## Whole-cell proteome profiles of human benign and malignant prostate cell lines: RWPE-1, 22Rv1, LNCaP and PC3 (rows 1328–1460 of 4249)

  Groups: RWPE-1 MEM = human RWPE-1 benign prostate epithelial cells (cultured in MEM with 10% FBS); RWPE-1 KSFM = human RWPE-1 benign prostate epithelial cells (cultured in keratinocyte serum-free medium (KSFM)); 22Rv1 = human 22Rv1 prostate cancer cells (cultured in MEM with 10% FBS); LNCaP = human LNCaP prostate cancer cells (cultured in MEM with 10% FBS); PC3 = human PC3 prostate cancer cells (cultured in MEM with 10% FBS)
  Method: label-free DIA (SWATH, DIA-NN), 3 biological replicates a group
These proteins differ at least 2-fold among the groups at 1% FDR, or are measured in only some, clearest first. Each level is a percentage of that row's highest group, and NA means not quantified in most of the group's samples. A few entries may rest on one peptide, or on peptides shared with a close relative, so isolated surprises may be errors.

  CDK2 Cyclin-dependent kinase 2 [P24941] [RWPE-1 MEM = 87, RWPE-1 KSFM = 76, 22Rv1 = 100, LNCaP = 37, PC3 = 35]
  LIMA1 LIM domain and actin-binding protein 1 [Q9UHB6] [RWPE-1 MEM = 100, RWPE-1 KSFM = 72, 22Rv1 = 37, LNCaP = 34, PC3 = 61]
  CERS2 Ceramide synthase 2 [Q96G23] [RWPE-1 MEM = 36, RWPE-1 KSFM = 35, 22Rv1 = 100, LNCaP = 57, PC3 = 88]
  SLC38A2 Sodium-coupled neutral amino acid symporter 2 [Q96QD8] [RWPE-1 MEM = 53, RWPE-1 KSFM = 56, 22Rv1 = 61, LNCaP = 27, PC3 = 100]
  ABI2 Abl interactor 2 [Q9NYB9] [RWPE-1 MEM = 23, RWPE-1 KSFM = 23, 22Rv1 = 58, LNCaP = NA, PC3 = 100]
  GALNT4 Polypeptide N-acetylgalactosaminyltransferase 4 [Q8N4A0] [RWPE-1 MEM = 19, RWPE-1 KSFM = 29, 22Rv1 = 44, LNCaP = 71, PC3 = 100]
  CLDN4 Claudin-4 [O14493] [RWPE-1 MEM = 78, RWPE-1 KSFM = 23, 22Rv1 = NA, LNCaP = NA, PC3 = 100]
  LRIG1 Leucine-rich repeats and immunoglobulin-like domains protein 1 [Q96JA1] [RWPE-1 MEM = NA, RWPE-1 KSFM = NA, 22Rv1 = 13, LNCaP = 100, PC3 = NA]
  GALT Galactose-1-phosphate uridylyltransferase [P07902] [RWPE-1 MEM = 45, RWPE-1 KSFM = 58, 22Rv1 = 39, LNCaP = 100, PC3 = 25]
  GNB1 Guanine nucleotide-binding protein G(I)/G(S)/G(T) subunit beta-1 [P62873] [RWPE-1 MEM = 87, RWPE-1 KSFM = 92, 22Rv1 = 92, LNCaP = 33, PC3 = 100]
  SLC49A4 Solute carrier family 49 member 4 [Q96SL1] [RWPE-1 MEM = 75, RWPE-1 KSFM = 56, 22Rv1 = 23, LNCaP = 33, PC3 = 100]
  ENOPH1 Enolase-phosphatase E1 [Q9UHY7] [RWPE-1 MEM = 46, RWPE-1 KSFM = 57, 22Rv1 = 58, LNCaP = 100, PC3 = 33]
  ZNG1A Zinc-regulated GTPase metalloprotein activator 1A [Q9BRT8] [RWPE-1 MEM = 32, RWPE-1 KSFM = 39, 22Rv1 = 60, LNCaP = 100, PC3 = 28]
  PAN2 PAN2-PAN3 deadenylation complex catalytic subunit PAN2 [Q504Q3] [RWPE-1 MEM = 29, RWPE-1 KSFM = 33, 22Rv1 = 100, LNCaP = 38, PC3 = 31]
  SAFB Scaffold attachment factor B1 [Q15424] [RWPE-1 MEM = 78, RWPE-1 KSFM = 100, 22Rv1 = 27, LNCaP = 30, PC3 = 29]
  SLC25A4 ADP/ATP translocase 1 [P12235] [RWPE-1 MEM = 95, RWPE-1 KSFM = 100, 22Rv1 = 67, LNCaP = 87, PC3 = 32]
  NLE1 Notchless protein homolog 1 [Q9NVX2] [RWPE-1 MEM = 47, RWPE-1 KSFM = 56, 22Rv1 = 57, LNCaP = 100, PC3 = 30]
  PEX11G Peroxisomal membrane protein 11C [Q96HA9] [RWPE-1 MEM = NA, RWPE-1 KSFM = 20, 22Rv1 = 25, LNCaP = 100, PC3 = 24]
  NSUN5 28S rRNA (cytosine-C(5))-methyltransferase [Q96P11] [RWPE-1 MEM = 73, RWPE-1 KSFM = 69, 22Rv1 = 93, LNCaP = 100, PC3 = 34]
  SLC30A4 Probable proton-coupled zinc antiporter SLC30A4 [O14863] [RWPE-1 MEM = NA, RWPE-1 KSFM = NA, 22Rv1 = 16, LNCaP = 100, PC3 = NA]
  NUDT4 Diphosphoinositol polyphosphate phosphohydrolase 2 [Q9NZJ9] [RWPE-1 MEM = 31, RWPE-1 KSFM = 36, 22Rv1 = 100, LNCaP = 59, PC3 = 64]
  APEX1 DNA repair nuclease/redox regulator APEX1 [P27695] [RWPE-1 MEM = 55, RWPE-1 KSFM = 70, 22Rv1 = 50, LNCaP = 100, PC3 = 32]
  PDIA6 Protein disulfide-isomerase A6 [Q15084] [RWPE-1 MEM = 45, RWPE-1 KSFM = 65, 22Rv1 = 86, LNCaP = 39, PC3 = 100]
  RB1 Retinoblastoma-associated protein [P06400] [RWPE-1 MEM = 22, RWPE-1 KSFM = 22, 22Rv1 = 100, LNCaP = 35, PC3 = 46]
  PNKP Bifunctional polynucleotide phosphatase/kinase [Q96T60] [RWPE-1 MEM = 48, RWPE-1 KSFM = 62, 22Rv1 = 85, LNCaP = 31, PC3 = 100]
  ACP3 Prostatic acid phosphatase [P15309] [RWPE-1 MEM = 14, RWPE-1 KSFM = NA, 22Rv1 = 100, LNCaP = 56, PC3 = 16]
  FBXO22 F-box only protein 22 [Q8NEZ5] [RWPE-1 MEM = 87, RWPE-1 KSFM = 100, 22Rv1 = 86, LNCaP = 97, PC3 = 34]
  NASP Nuclear autoantigenic sperm protein [P49321] [RWPE-1 MEM = 75, RWPE-1 KSFM = 83, 22Rv1 = 100, LNCaP = 91, PC3 = 35]
  ZNF207 BUB3-interacting and GLEBS motif-containing protein ZNF207 [O43670] [RWPE-1 MEM = 100, RWPE-1 KSFM = 96, 22Rv1 = 33, LNCaP = 29, PC3 = 38]
  IMPDH2 Inosine-5'-monophosphate dehydrogenase 2 [P12268] [RWPE-1 MEM = 35, RWPE-1 KSFM = 51, 22Rv1 = 100, LNCaP = 91, PC3 = 36]
  LYRM1 LYR motif-containing protein 1 [O43325] [RWPE-1 MEM = NA, RWPE-1 KSFM = NA, 22Rv1 = 32, LNCaP = 100, PC3 = 18]
  C11orf54 Ester hydrolase C11orf54 [Q9H0W9] [RWPE-1 MEM = 31, RWPE-1 KSFM = 33, 22Rv1 = 59, LNCaP = 100, PC3 = 76]
  TMCO1 Calcium load-activated calcium channel [Q9UM00] [RWPE-1 MEM = 100, RWPE-1 KSFM = 92, 22Rv1 = 34, LNCaP = 41, PC3 = 58]
  ABCD1 ATP-binding cassette sub-family D member 1 [P33897] [RWPE-1 MEM = 16, RWPE-1 KSFM = 92, 22Rv1 = 18, LNCaP = 89, PC3 = 100]
  NDUFA6 NADH dehydrogenase [ubiquinone] 1 alpha subcomplex subunit 6 [P56556] [RWPE-1 MEM = 39, RWPE-1 KSFM = 35, 22Rv1 = 88, LNCaP = 100, PC3 = 47]
  PGM3 Phosphoacetylglucosamine mutase [O95394] [RWPE-1 MEM = 33, RWPE-1 KSFM = 40, 22Rv1 = 59, LNCaP = 72, PC3 = 100]
  SSX2IP Afadin- and alpha-actinin-binding protein [Q9Y2D8] [RWPE-1 MEM = 48, RWPE-1 KSFM = 25, 22Rv1 = 100, LNCaP = 22, PC3 = 28]
  DAGLB Diacylglycerol lipase-beta [Q8NCG7] [RWPE-1 MEM = 79, RWPE-1 KSFM = 100, 22Rv1 = 33, LNCaP = 46, PC3 = 91]
  PLS1 Plastin-1 [Q14651] [RWPE-1 MEM = 48, RWPE-1 KSFM = 57, 22Rv1 = 42, LNCaP = 28, PC3 = 100]
  C6orf132 Uncharacterized protein C6orf132 [Q5T0Z8] [RWPE-1 MEM = 100, RWPE-1 KSFM = 35, 22Rv1 = 7, LNCaP = 21, PC3 = 28]
  ERMP1 Endoplasmic reticulum metallopeptidase 1 [Q7Z2K6] [RWPE-1 MEM = 37, RWPE-1 KSFM = 39, 22Rv1 = 91, LNCaP = 77, PC3 = 100]
  IDH3B Isocitrate dehydrogenase [NAD] subunit beta, mitochondrial [O43837] [RWPE-1 MEM = 79, RWPE-1 KSFM = 100, 22Rv1 = 47, LNCaP = 68, PC3 = 32]
  GOLGA3 Golgin subfamily A member 3 [Q08378] [RWPE-1 MEM = 32, RWPE-1 KSFM = 33, 22Rv1 = 76, LNCaP = 61, PC3 = 100]
  POFUT2 GDP-fucose protein O-fucosyltransferase 2 [Q9Y2G5] [RWPE-1 MEM = 30, RWPE-1 KSFM = 26, 22Rv1 = 23, LNCaP = 37, PC3 = 100]
  NFATC2 Nuclear factor of activated T-cells, cytoplasmic 2 [Q13469] [RWPE-1 MEM = 13, RWPE-1 KSFM = NA, 22Rv1 = NA, LNCaP = NA, PC3 = 100]
  PACS1 Phosphofurin acidic cluster sorting protein 1 [Q6VY07] [RWPE-1 MEM = 32, RWPE-1 KSFM = 26, 22Rv1 = 65, LNCaP = 100, PC3 = 89]
  RAB3GAP1 Rab3 GTPase-activating protein catalytic subunit [Q15042] [RWPE-1 MEM = 94, RWPE-1 KSFM = 100, 22Rv1 = 35, LNCaP = 43, PC3 = 84]
  UBE2K Ubiquitin-conjugating enzyme E2 K [P61086] [RWPE-1 MEM = 70, RWPE-1 KSFM = 73, 22Rv1 = 86, LNCaP = 100, PC3 = 36]
  VTI1A Vesicle transport through interaction with t-SNAREs homolog 1A [Q96AJ9] [RWPE-1 MEM = 98, RWPE-1 KSFM = 100, 22Rv1 = 25, LNCaP = 61, PC3 = 42]
  CPNE3 Copine-3 [O75131] [RWPE-1 MEM = 33, RWPE-1 KSFM = 36, 22Rv1 = 74, LNCaP = 100, PC3 = 87]
  MLH1 DNA mismatch repair protein Mlh1 [P40692] [RWPE-1 MEM = 34, RWPE-1 KSFM = 44, 22Rv1 = 100, LNCaP = 94, PC3 = 44]
  SDAD1 Protein SDA1 homolog [Q9NVU7] [RWPE-1 MEM = 76, RWPE-1 KSFM = 74, 22Rv1 = 45, LNCaP = 100, PC3 = 36]
  RRS1 Ribosome biogenesis regulatory protein homolog [Q15050] [RWPE-1 MEM = 77, RWPE-1 KSFM = 95, 22Rv1 = 39, LNCaP = 100, PC3 = 33]
  FLRT3 Leucine-rich repeat transmembrane protein FLRT3 [Q9NZU0] [RWPE-1 MEM = 50, RWPE-1 KSFM = 100, 22Rv1 = 13, LNCaP = NA, PC3 = NA]
  BCAR1 Breast cancer anti-estrogen resistance protein 1 [P56945] [RWPE-1 MEM = 100, RWPE-1 KSFM = 97, 22Rv1 = 37, LNCaP = 31, PC3 = 94]
  OSBPL2 Oxysterol-binding protein-related protein 2 [Q9H1P3] [RWPE-1 MEM = 100, RWPE-1 KSFM = 76, 22Rv1 = 36, LNCaP = 31, PC3 = 72]
  PECR Peroxisomal trans-2-enoyl-CoA reductase [Q9BY49] [RWPE-1 MEM = 24, RWPE-1 KSFM = 29, 22Rv1 = 39, LNCaP = 100, PC3 = 48]
  RBCK1 RanBP-type and C3HC4-type zinc finger-containing protein 1 [Q9BYM8] [RWPE-1 MEM = 24, RWPE-1 KSFM = 22, 22Rv1 = 35, LNCaP = 34, PC3 = 100]
  DEK Protein DEK [P35659] [RWPE-1 MEM = 87, RWPE-1 KSFM = 100, 22Rv1 = 56, LNCaP = 36, PC3 = 36]
  ATP6V1D V-type proton ATPase subunit D [Q9Y5K8] [RWPE-1 MEM = 45, RWPE-1 KSFM = 30, 22Rv1 = 80, LNCaP = 100, PC3 = 57]
  RAP2B Ras-related protein Rap-2b [P61225] [RWPE-1 MEM = 100, RWPE-1 KSFM = 79, 22Rv1 = 46, LNCaP = 26, PC3 = 94]
  XPO5 Exportin-5 [Q9HAV4] [RWPE-1 MEM = 79, RWPE-1 KSFM = 100, 22Rv1 = 82, LNCaP = 33, PC3 = 68]
  CD320 CD320 antigen [Q9NPF0] [RWPE-1 MEM = NA, RWPE-1 KSFM = 17, 22Rv1 = 66, LNCaP = 56, PC3 = 100]
  POLDIP2 Polymerase delta-interacting protein 2 [Q9Y2S7] [RWPE-1 MEM = 53, RWPE-1 KSFM = 52, 22Rv1 = 77, LNCaP = 100, PC3 = 35]
  EPCAM Epithelial cell adhesion molecule [P16422] [RWPE-1 MEM = 36, RWPE-1 KSFM = 64, 22Rv1 = 100, LNCaP = 99, PC3 = 41]
  ALCAM CD166 antigen [Q13740] [RWPE-1 MEM = 39, RWPE-1 KSFM = 32, 22Rv1 = 100, LNCaP = 58, PC3 = 58]
  IFI16 Gamma-interferon-inducible protein 16 [Q16666] [RWPE-1 MEM = 100, RWPE-1 KSFM = 90, 22Rv1 = NA, LNCaP = NA, PC3 = 24]
  LPCAT4 Lysophospholipid acyltransferase LPCAT4 [Q643R3] [RWPE-1 MEM = 35, RWPE-1 KSFM = 29, 22Rv1 = 28, LNCaP = 17, PC3 = 100]
  TNS4 Tensin-4 [Q8IZW8] [RWPE-1 MEM = 94, RWPE-1 KSFM = 100, 22Rv1 = 22, LNCaP = 29, PC3 = 25]
  SLC25A25 Mitochondrial adenyl nucleotide antiporter SLC25A25 [Q6KCM7] [RWPE-1 MEM = 35, RWPE-1 KSFM = 34, 22Rv1 = 46, LNCaP = 100, PC3 = 27]
  ABRACL Costars family protein ABRACL [Q9P1F3] [RWPE-1 MEM = 32, RWPE-1 KSFM = 21, 22Rv1 = 100, LNCaP = 20, PC3 = 28]
  HDLBP Vigilin [Q00341] [RWPE-1 MEM = 45, RWPE-1 KSFM = 37, 22Rv1 = 59, LNCaP = 54, PC3 = 100]
  HSD17B4 Peroxisomal multifunctional enzyme type 2 [P51659] [RWPE-1 MEM = 84, RWPE-1 KSFM = 89, 22Rv1 = 95, LNCaP = 100, PC3 = 38]
  NDFIP2 NEDD4 family-interacting protein 2 [Q9NV92] [RWPE-1 MEM = 100, RWPE-1 KSFM = 51, 22Rv1 = 20, LNCaP = 15, PC3 = NA]
  USP54 Ubiquitin carboxyl-terminal hydrolase 54 [Q70EL1] [RWPE-1 MEM = 31, RWPE-1 KSFM = 25, 22Rv1 = 100, LNCaP = 75, PC3 = 91]
  DCAKD Dephospho-CoA kinase domain-containing protein [Q8WVC6] [RWPE-1 MEM = 33, RWPE-1 KSFM = 38, 22Rv1 = 100, LNCaP = 83, PC3 = 75]
  SCAMP4 Secretory carrier-associated membrane protein 4 [Q969E2] [RWPE-1 MEM = 32, RWPE-1 KSFM = 30, 22Rv1 = 42, LNCaP = 100, PC3 = 48]
  YARS2 Tyrosine--tRNA ligase, mitochondrial [Q9Y2Z4] [RWPE-1 MEM = 89, RWPE-1 KSFM = 100, 22Rv1 = 94, LNCaP = 98, PC3 = 33]
  RUVBL2 RuvB-like 2 [Q9Y230] [RWPE-1 MEM = 74, RWPE-1 KSFM = 100, 22Rv1 = 83, LNCaP = 53, PC3 = 36]
  CLPB Mitochondrial disaggregase [Q9H078] [RWPE-1 MEM = 39, RWPE-1 KSFM = 39, 22Rv1 = 100, LNCaP = 98, PC3 = 50]
  LAMP2 Lysosome-associated membrane glycoprotein 2 [P13473] [RWPE-1 MEM = 54, RWPE-1 KSFM = 55, 22Rv1 = 28, LNCaP = 100, PC3 = 44]
  SGPL1 Sphingosine-1-phosphate lyase 1 [O95470] [RWPE-1 MEM = 59, RWPE-1 KSFM = 54, 22Rv1 = 38, LNCaP = 50, PC3 = 100]
  BNIP3 BCL2/adenovirus E1B 19 kDa protein-interacting protein 3 [Q12983] [RWPE-1 MEM = 35, RWPE-1 KSFM = 28, 22Rv1 = 60, LNCaP = 100, PC3 = 95]
  TP53I11 Tumor protein p53-inducible protein 11 [O14683] [RWPE-1 MEM = 94, RWPE-1 KSFM = 100, 22Rv1 = 44, LNCaP = 62, PC3 = 30]
  AP1S2 AP-1 complex subunit sigma-2 [P56377] [RWPE-1 MEM = 32, RWPE-1 KSFM = 28, 22Rv1 = 23, LNCaP = 27, PC3 = 100]
  NT5DC1 5'-nucleotidase domain-containing protein 1 [Q5TFE4] [RWPE-1 MEM = 74, RWPE-1 KSFM = 79, 22Rv1 = 69, LNCaP = 100, PC3 = 37]
  ZNF24 Zinc finger protein 24 [P17028] [RWPE-1 MEM = 27, RWPE-1 KSFM = 23, 22Rv1 = 100, LNCaP = 74, PC3 = 31]
  HEATR3 HEAT repeat-containing protein 3 [Q7Z4Q2] [RWPE-1 MEM = 29, RWPE-1 KSFM = 38, 22Rv1 = 100, LNCaP = 32, PC3 = 45]
  ALDH3A1 Aldehyde dehydrogenase, dimeric NADP-preferring [P30838] [RWPE-1 MEM = 23, RWPE-1 KSFM = 54, 22Rv1 = NA, LNCaP = NA, PC3 = 100]
  SH3BGRL2 SH3 domain-binding glutamic acid-rich-like protein 2 [Q9UJC5] [RWPE-1 MEM = NA, RWPE-1 KSFM = 15, 22Rv1 = 62, LNCaP = 53, PC3 = 100]
  GLDC Glycine dehydrogenase (decarboxylating), mitochondrial [P23378] [RWPE-1 MEM = 62, RWPE-1 KSFM = 100, 22Rv1 = 78, LNCaP = 66, PC3 = 32]
  SFXN4 Sideroflexin-4 [Q6P4A7] [RWPE-1 MEM = 78, RWPE-1 KSFM = 100, 22Rv1 = 56, LNCaP = 91, PC3 = 30]
  NAMPT Nicotinamide phosphoribosyltransferase [P43490] [RWPE-1 MEM = 41, RWPE-1 KSFM = 50, 22Rv1 = 51, LNCaP = 100, PC3 = 89]
  SUMF1 Formylglycine-generating enzyme [Q8NBK3] [RWPE-1 MEM = 24, RWPE-1 KSFM = 23, 22Rv1 = 74, LNCaP = 91, PC3 = 100]
  ECD Protein ecdysoneless homolog [O95905] [RWPE-1 MEM = 100, RWPE-1 KSFM = 52, 22Rv1 = 30, LNCaP = 44, PC3 = 99]
  TLN1 Talin-1 [Q9Y490] [RWPE-1 MEM = 68, RWPE-1 KSFM = 73, 22Rv1 = 45, LNCaP = 37, PC3 = 100]
  CHRAC1 Chromatin accessibility complex protein 1 [Q9NRG0] [RWPE-1 MEM = 100, RWPE-1 KSFM = 93, 22Rv1 = 57, LNCaP = 28, PC3 = 58]
  RAB32 Ras-related protein Rab-32 [Q13637] [RWPE-1 MEM = 100, RWPE-1 KSFM = 77, 22Rv1 = 34, LNCaP = 39, PC3 = 62]
  PDHX Pyruvate dehydrogenase protein X component, mitochondrial [O00330] [RWPE-1 MEM = 62, RWPE-1 KSFM = 78, 22Rv1 = 65, LNCaP = 100, PC3 = 35]
  FMNL2 Formin-like protein 2 [Q96PY5] [RWPE-1 MEM = 34, RWPE-1 KSFM = 43, 22Rv1 = 21, LNCaP = NA, PC3 = 100]
  CAMKK2 Calcium/calmodulin-dependent protein kinase kinase 2 [Q96RR4] [RWPE-1 MEM = 21, RWPE-1 KSFM = 23, 22Rv1 = 82, LNCaP = 100, PC3 = 61]
  ITM2B Integral membrane protein 2B [Q9Y287] [RWPE-1 MEM = 100, RWPE-1 KSFM = 30, 22Rv1 = 33, LNCaP = 16, PC3 = 25]
  SETD7 Histone-lysine N-methyltransferase SETD7 [Q8WTS6] [RWPE-1 MEM = 77, RWPE-1 KSFM = 94, 22Rv1 = 75, LNCaP = 100, PC3 = 33]
  HID1 Protein HID1 [Q8IV36] [RWPE-1 MEM = 9, RWPE-1 KSFM = NA, 22Rv1 = 42, LNCaP = 82, PC3 = 100]
  COQ8A Atypical kinase COQ8A, mitochondrial [Q8NI60] [RWPE-1 MEM = 60, RWPE-1 KSFM = 88, 22Rv1 = 100, LNCaP = 80, PC3 = 31]
  GMPPA Mannose-1-phosphate guanylyltransferase regulatory subunit alpha [Q96IJ6] [RWPE-1 MEM = 35, RWPE-1 KSFM = 42, 22Rv1 = 54, LNCaP = 55, PC3 = 100]
  IVL Involucrin [P07476] [RWPE-1 MEM = 100, RWPE-1 KSFM = 5, 22Rv1 = 27, LNCaP = NA, PC3 = NA]
  IGF2R Cation-independent mannose-6-phosphate receptor [P11717] [RWPE-1 MEM = 38, RWPE-1 KSFM = 36, 22Rv1 = 48, LNCaP = 100, PC3 = 77]
  DCTPP1 dCTP pyrophosphatase 1 [Q9H773] [RWPE-1 MEM = 47, RWPE-1 KSFM = 62, 22Rv1 = 77, LNCaP = 100, PC3 = 25]
  ATAD1 Outer mitochondrial transmembrane helix translocase [Q8NBU5] [RWPE-1 MEM = 87, RWPE-1 KSFM = 94, 22Rv1 = 100, LNCaP = 42, PC3 = 33]
  PPFIBP1 Liprin-beta-1 [Q86W92] [RWPE-1 MEM = 100, RWPE-1 KSFM = 78, 22Rv1 = 33, LNCaP = 76, PC3 = 86]
  FRYL Protein furry homolog-like [O94915] [RWPE-1 MEM = 77, RWPE-1 KSFM = 100, 22Rv1 = 40, LNCaP = 30, PC3 = 51]
  STARD5 StAR-related lipid transfer protein 5 [Q9NSY2] [RWPE-1 MEM = 100, RWPE-1 KSFM = 86, 22Rv1 = NA, LNCaP = 21, PC3 = NA]
  ARFGEF3 Brefeldin A-inhibited guanine nucleotide-exchange protein 3 [Q5TH69] [RWPE-1 MEM = 13, RWPE-1 KSFM = NA, 22Rv1 = 100, LNCaP = 60, PC3 = 36]
  FKBP11 Peptidyl-prolyl cis-trans isomerase FKBP11 [Q9NYL4] [RWPE-1 MEM = 26, RWPE-1 KSFM = 37, 22Rv1 = NA, LNCaP = 100, PC3 = NA]
  SMNDC1 Survival of motor neuron-related-splicing factor 30 [O75940] [RWPE-1 MEM = 100, RWPE-1 KSFM = 83, 22Rv1 = 44, LNCaP = 47, PC3 = 34]
  ABHD2 Monoacylglycerol lipase ABHD2 [P08910] [RWPE-1 MEM = NA, RWPE-1 KSFM = NA, 22Rv1 = 22, LNCaP = 100, PC3 = NA]
  TPBG Trophoblast glycoprotein [Q13641] [RWPE-1 MEM = 100, RWPE-1 KSFM = 47, 22Rv1 = 25, LNCaP = 15, PC3 = 47]
  TNPO3 Transportin-3 [Q9Y5L0] [RWPE-1 MEM = 34, RWPE-1 KSFM = 39, 22Rv1 = 78, LNCaP = 48, PC3 = 100]
  PPM1F Protein phosphatase 1F [P49593] [RWPE-1 MEM = 36, RWPE-1 KSFM = 24, 22Rv1 = 73, LNCaP = 69, PC3 = 100]
  MRPL13 Large ribosomal subunit protein uL13m [Q9BYD1] [RWPE-1 MEM = 48, RWPE-1 KSFM = 68, 22Rv1 = 91, LNCaP = 100, PC3 = 40]
  CWF19L1 CWF19-like protein 1 [Q69YN2] [RWPE-1 MEM = 100, RWPE-1 KSFM = 100, 22Rv1 = 50, LNCaP = 52, PC3 = 37]
  RPP25 Ribonuclease P protein subunit p25 [Q9BUL9] [RWPE-1 MEM = 100, RWPE-1 KSFM = 95, 22Rv1 = 20, LNCaP = NA, PC3 = 26]
  MYCBP2 E3 ubiquitin-protein ligase MYCBP2 [O75592] [RWPE-1 MEM = 32, RWPE-1 KSFM = 41, 22Rv1 = 27, LNCaP = 100, PC3 = 65]
  ERP44 Endoplasmic reticulum resident protein 44 [Q9BS26] [RWPE-1 MEM = 84, RWPE-1 KSFM = 100, 22Rv1 = 89, LNCaP = 65, PC3 = 33]
  TBX3 T-box transcription factor TBX3 [O15119] [RWPE-1 MEM = 14, RWPE-1 KSFM = NA, 22Rv1 = 100, LNCaP = 89, PC3 = 44]
  AKT1 RAC-alpha serine/threonine-protein kinase [P31749] [RWPE-1 MEM = 39, RWPE-1 KSFM = 32, 22Rv1 = 100, LNCaP = 74, PC3 = 90]
  SRFBP1 Serum response factor-binding protein 1 [Q8NEF9] [RWPE-1 MEM = 100, RWPE-1 KSFM = 75, 22Rv1 = 32, LNCaP = 76, PC3 = 36]
  ZNF830 Zinc finger protein 830 [Q96NB3] [RWPE-1 MEM = 100, RWPE-1 KSFM = 96, 22Rv1 = 63, LNCaP = 75, PC3 = 27]
  NVL Nuclear valosin-containing protein-like [O15381] [RWPE-1 MEM = 50, RWPE-1 KSFM = 44, 22Rv1 = 54, LNCaP = 100, PC3 = 31]
  TK1 Thymidine kinase, cytosolic [P04183] [RWPE-1 MEM = 19, RWPE-1 KSFM = 28, 22Rv1 = 36, LNCaP = 13, PC3 = 100]
  OSGEPL1 tRNA N6-adenosine threonylcarbamoyltransferase, mitochondrial [Q9H4B0] [RWPE-1 MEM = 31, RWPE-1 KSFM = 34, 22Rv1 = 78, LNCaP = 100, PC3 = 46]
  POLB DNA polymerase beta [P06746] [RWPE-1 MEM = 27, RWPE-1 KSFM = 32, 22Rv1 = 100, LNCaP = 63, PC3 = 44]